## Proteome of human ARPE-19 retinal pigment epithelial cells after 45 minutes and 24 hours of LPS

ARPE-19 is a human retinal pigment epithelium cell line. Here it was grown as differentiated, polarized monolayers in low serum for a week. The cells were then exposed to 50 µg/mL lipopolysaccharide (LPS) from Salmonella enteritidis, a bacterial cell-wall component that triggers innate immune signalling through TLR4, and harvested after 45 minutes or 24 hours alongside untreated controls. The short time point captures early signalling, when little new protein has yet been made, while the long one captures later changes in protein abundance.

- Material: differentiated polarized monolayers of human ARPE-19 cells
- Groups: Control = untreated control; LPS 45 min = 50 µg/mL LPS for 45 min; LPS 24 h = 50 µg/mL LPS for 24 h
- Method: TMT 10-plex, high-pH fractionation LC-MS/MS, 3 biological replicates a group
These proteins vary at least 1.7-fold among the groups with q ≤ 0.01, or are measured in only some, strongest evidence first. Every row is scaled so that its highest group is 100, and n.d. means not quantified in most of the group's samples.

gene_name,protein,Control,LPS 45 min,LPS 24 h
SLC7A11,Cystine/glutamate transporter,24,23,100
ANGPTL4,Angiopoietin-related protein 4,27,24,100
MRPL37,Large ribosomal subunit protein mL37,100,90,28
MRPS12,Small ribosomal subunit protein uS12m,100,94,26
MRPL16,Large ribosomal subunit protein uL16m,100,93,28
MRPL28,Large ribosomal subunit protein bL28m,100,91,32
MRPS18A,Large ribosomal subunit protein mL66,100,97,31
MRPS33,Small ribosomal subunit protein mS33,100,96,32
MRPL58,Large ribosomal subunit protein mL62,100,94,33
MRPL35,Large ribosomal subunit protein bL35m,100,96,34
MRPS21,Small ribosomal subunit protein bS21m,100,95,34
CD180,CD180 antigen,100,100,33
FAM111B,Serine protease FAM111B,100,81,21
MRPL57,Large ribosomal subunit protein mL63,100,94,35
PSAT1,Phosphoserine aminotransferase,38,33,100
MRPL30,Large ribosomal subunit protein uL30m,99,100,32
MRPL23,"39S ribosomal protein L23, mitochondrial",97,100,33
ASNS,Asparagine synthetase [glutamine-hydrolyzing],36,33,100
CHCHD1,Small ribosomal subunit protein mS37,98,100,36
MRPL24,Large ribosomal subunit protein uL24m,100,97,37
MRPS11,Small ribosomal subunit protein uS11m,100,94,38
MRPL19,Large ribosomal subunit protein bL19m,100,93,40
MRPL11,Large ribosomal subunit protein uL11m,100,94,40
MRPS18C,Small ribosomal subunit protein bS18m,100,87,36
BNIP3,BCL2/adenovirus E1B 19 kDa protein-interacting protein 3,100,96,38
ABHD14A-ACY1,Protein ABHD14A-ACY1,100,100,38
IFRD1,Interferon-related developmental regulator 1,41,42,100
MRPS15,Small ribosomal subunit protein uS15m,100,96,39
MRPL21,Large ribosomal subunit protein bL21m,100,93,42
MRPS30,Large ribosomal subunit protein mL65,100,98,42
MRPL52,Large ribosomal subunit protein mL52,100,96,40
SDF4,45 kDa calcium-binding protein,97,100,43
GADD45GIP1,Large ribosomal subunit protein mL64,97,100,40
MRPL48,Large ribosomal subunit protein mL48,100,92,42
MRPL14,Large ribosomal subunit protein uL14m,100,90,39
TSPAN10,Tetraspanin-10,100,90,41
MRPL51,Large ribosomal subunit protein mL51,100,98,43
MRPL27,Large ribosomal subunit protein bL27m,100,98,41
STEAP3,Metalloreductase STEAP3,100,91,41
MRPL18,Large ribosomal subunit protein uL18m,100,98,40
MRPL41,Large ribosomal subunit protein mL41,100,96,41
MRPL17,Large ribosomal subunit protein bL17m,100,95,44
TXNIP,Thioredoxin-interacting protein,97,100,41
PTX3,Pentraxin-related protein PTX3,40,43,100
MRPL22,"39S ribosomal protein L22, mitochondrial",100,95,45
CPA4,Carboxypeptidase A4,100,93,41
MRPL9,Large ribosomal subunit protein bL9m,100,96,46
MTHFD2,"Bifunctional methylenetetrahydrofolate dehydrogenase/cyclohydrolase, mitochondrial",47,46,100
MRPL38,Large ribosomal subunit protein mL38,100,97,46
MRPL47,Large ribosomal subunit protein uL29m,100,98,44
PCDH1,Protocadherin-1,46,47,100
FAR1,Fatty acyl-CoA reductase 1,47,49,100
OPA3,Optic atrophy 3 protein,100,94,46
MRPS14,Small ribosomal subunit protein uS14m,100,97,45
MRPL13,Large ribosomal subunit protein uL13m,100,94,48
MRPL32,Large ribosomal subunit protein bL32m,99,100,44
BRINP1,BMP/retinoic acid-inducible neural-specific protein 1,98,100,41
CGREF1,Cell growth regulator with EF hand domain protein 1,96,100,48
TSPAN4,Tetraspanin,100,91,44
GOLM2,Protein GOLM2,100,100,48
MRPL20,Large ribosomal subunit protein bL20m,100,99,43
MRPL42,"39S ribosomal protein L42, mitochondrial",100,96,47
MRPL3,"39S ribosomal protein L3, mitochondrial",100,97,48
EGR1,Early growth response protein 1,96,100,36
MRPL2,Large ribosomal subunit protein uL2m,100,99,50
MRPL44,Large ribosomal subunit protein mL44,100,97,49
MRPL45,"39S ribosomal protein L45, mitochondrial",100,99,50
TOP2A,DNA topoisomerase 2-alpha,100,87,48
ADAMTS15,A disintegrin and metalloproteinase with thrombospondin motifs 15,51,56,100
MRPL39,Large ribosomal subunit protein mL39,100,99,52
MKI67,Proliferation marker protein Ki-67,100,86,44
MRPL43,Large ribosomal subunit protein mL43,100,94,50
LRRN1,Leucine-rich repeat neuronal protein 1,99,100,52
PTPRB,Receptor-type tyrosine-protein phosphatase beta,100,94,52
DDR2,Discoidin domain-containing receptor 2,53,52,100
PLPP4,Phospholipid phosphatase 4,96,100,53
CEP55,Centrosomal protein of 55 kDa,100,86,47
LRRC58,Leucine-rich repeat-containing protein 58,100,94,51
IGFBP5,Insulin-like growth factor-binding protein 5,51,55,100
SLC6A15,Sodium-dependent neutral amino acid transporter B(0)AT2,51,48,100
MRPL55,Large ribosomal subunit protein mL55,100,94,50
NFATC1,"Nuclear factor of activated T-cells, cytoplasmic 1",100,95,53
IFITM3,Interferon-induced transmembrane protein 3,100,97,54
SLC39A14,Metal cation symporter ZIP14,55,56,100
CKS1B,Cyclin-dependent kinases regulatory subunit 1,100,80,47
ANLN,Anillin,100,88,48
TTYH3,Protein tweety homolog 3,100,98,52
CTH,Cystathionine gamma-lyase,51,51,100
MRPL54,Large ribosomal subunit protein mL54,100,96,48
DHFR,Dihydrofolate reductase,100,75,48
MRPS35,Small ribosomal subunit protein mS35,100,97,51
BNIP3L,BCL2/adenovirus E1B 19 kDa protein-interacting protein 3-like,96,100,56
SLC1A4,Neutral amino acid transporter A,57,55,100
ENTPD4,Ectonucleoside triphosphate diphosphohydrolase 4,100,99,56
MRPL33,Large ribosomal subunit protein bL33m,99,100,53
PCK2,"Phosphoenolpyruvate carboxykinase [GTP], mitochondrial",56,58,100
GPT2,Alanine aminotransferase 2,56,60,100
CHCHD2,Coiled-coil-helix-coiled-coil-helix domain-containing protein 2,54,63,100
HELLS,Lymphoid-specific helicase,100,92,52
ABHD2,Monoacylglycerol lipase ABHD2,100,86,45
HMMR,Hyaluronan mediated motility receptor,100,94,48
GRPEL2,"GrpE protein homolog 2, mitochondrial",49,47,100
MRPL15,Large ribosomal subunit protein uL15m,100,95,56
MRPS23,Small ribosomal subunit protein mS23,100,95,54
SQSTM1,Sequestosome-1,59,57,100
NIBAN1,Protein Niban 1,54,57,100
ABHD5,1-acylglycerol-3-phosphate O-acyltransferase ABHD5,51,54,100
RNF167,E3 ubiquitin-protein ligase RNF167,100,92,53
AURKB,Aurora kinase B,100,88,48
CKS2,Cyclin-dependent kinases regulatory subunit 2,100,87,53
FANCI,Fanconi anemia group I protein,100,93,54
TK1,"Thymidine kinase, cytosolic",100,82,51
ADGRG1,Adhesion G-protein coupled receptor G1,54,54,100
MRPS2,Small ribosomal subunit protein uS2m,100,97,56
FN1,Fibronectin,55,65,100
C1QL1,C1q-related factor,100,96,57
COQ7,"NADPH-dependent 3-demethoxyubiquinone 3-hydroxylase, mitochondrial",100,89,51
TGFB2,Transforming growth factor beta-2 proprotein,57,63,100
CDK1,Cyclin-dependent kinase 1,100,81,54
MRPS5,Small ribosomal subunit protein uS5m,100,96,57
MRPS31,Small ribosomal subunit protein mS31,100,97,56
TPX2,Targeting protein for Xklp2,100,87,49
SLC5A3,Sodium/myo-inositol cotransporter,100,97,54
LIPA,Lysosomal acid lipase/cholesteryl ester hydrolase,100,95,57
KIAA0101,"HCG2039386, isoform CRA_b",100,94,54
SLC6A6,Sodium- and chloride-dependent taurine transporter,100,100,55
BAMBI,BMP and activin membrane-bound inhibitor homolog,99,100,51
NUF2,Kinetochore protein Nuf2,100,84,56
KIF11,Kinesin-like protein KIF11,100,86,56
FSTL3,Follistatin-related protein 3,53,61,100
SDC4,Syndecan-4,67,56,100
MRPS10,Small ribosomal subunit protein uS10m,100,100,57
CKAP2,Cytoskeleton-associated protein 2,100,91,56
PBK,Lymphokine-activated killer T-cell-originated protein kinase,100,82,57
HIF1A,Hypoxia-inducible factor 1-alpha,49,61,100
HERPUD1,Homocysteine-responsive endoplasmic reticulum-resident ubiquitin-like domain member 1 protein,57,64,100
KIF4A,Chromosome-associated kinesin KIF4A,100,85,56
PLK1,Serine/threonine-protein kinase PLK1,100,95,53
OSMR,Oncostatin-M-specific receptor subunit beta,58,61,100
UBE2T,Ubiquitin-conjugating enzyme E2 T,100,89,54
KIF20B,Kinesin-like protein KIF20B,100,96,56
SPC25,Kinetochore protein Spc25,100,87,57
FANCD2,Fanconi anemia group D2 protein,100,96,53
RACGAP1,Rac GTPase-activating protein 1,100,81,55

Among the largest rises at 24 hours are ATF4-driven amino-acid and stress-response proteins, the cystine/glutamate transporter SLC7A11, ASNS and PSAT1, together with ANGPTL4; the ER-stress protein HERPUD1 also rises. Many mitochondrial ribosomal subunits fall to roughly a third of their control level by 24 hours, consistent with the reported drop in mitochondrial respiration proteins. The 45-minute samples stay close to the controls throughout, which fits the short time available for new protein synthesis.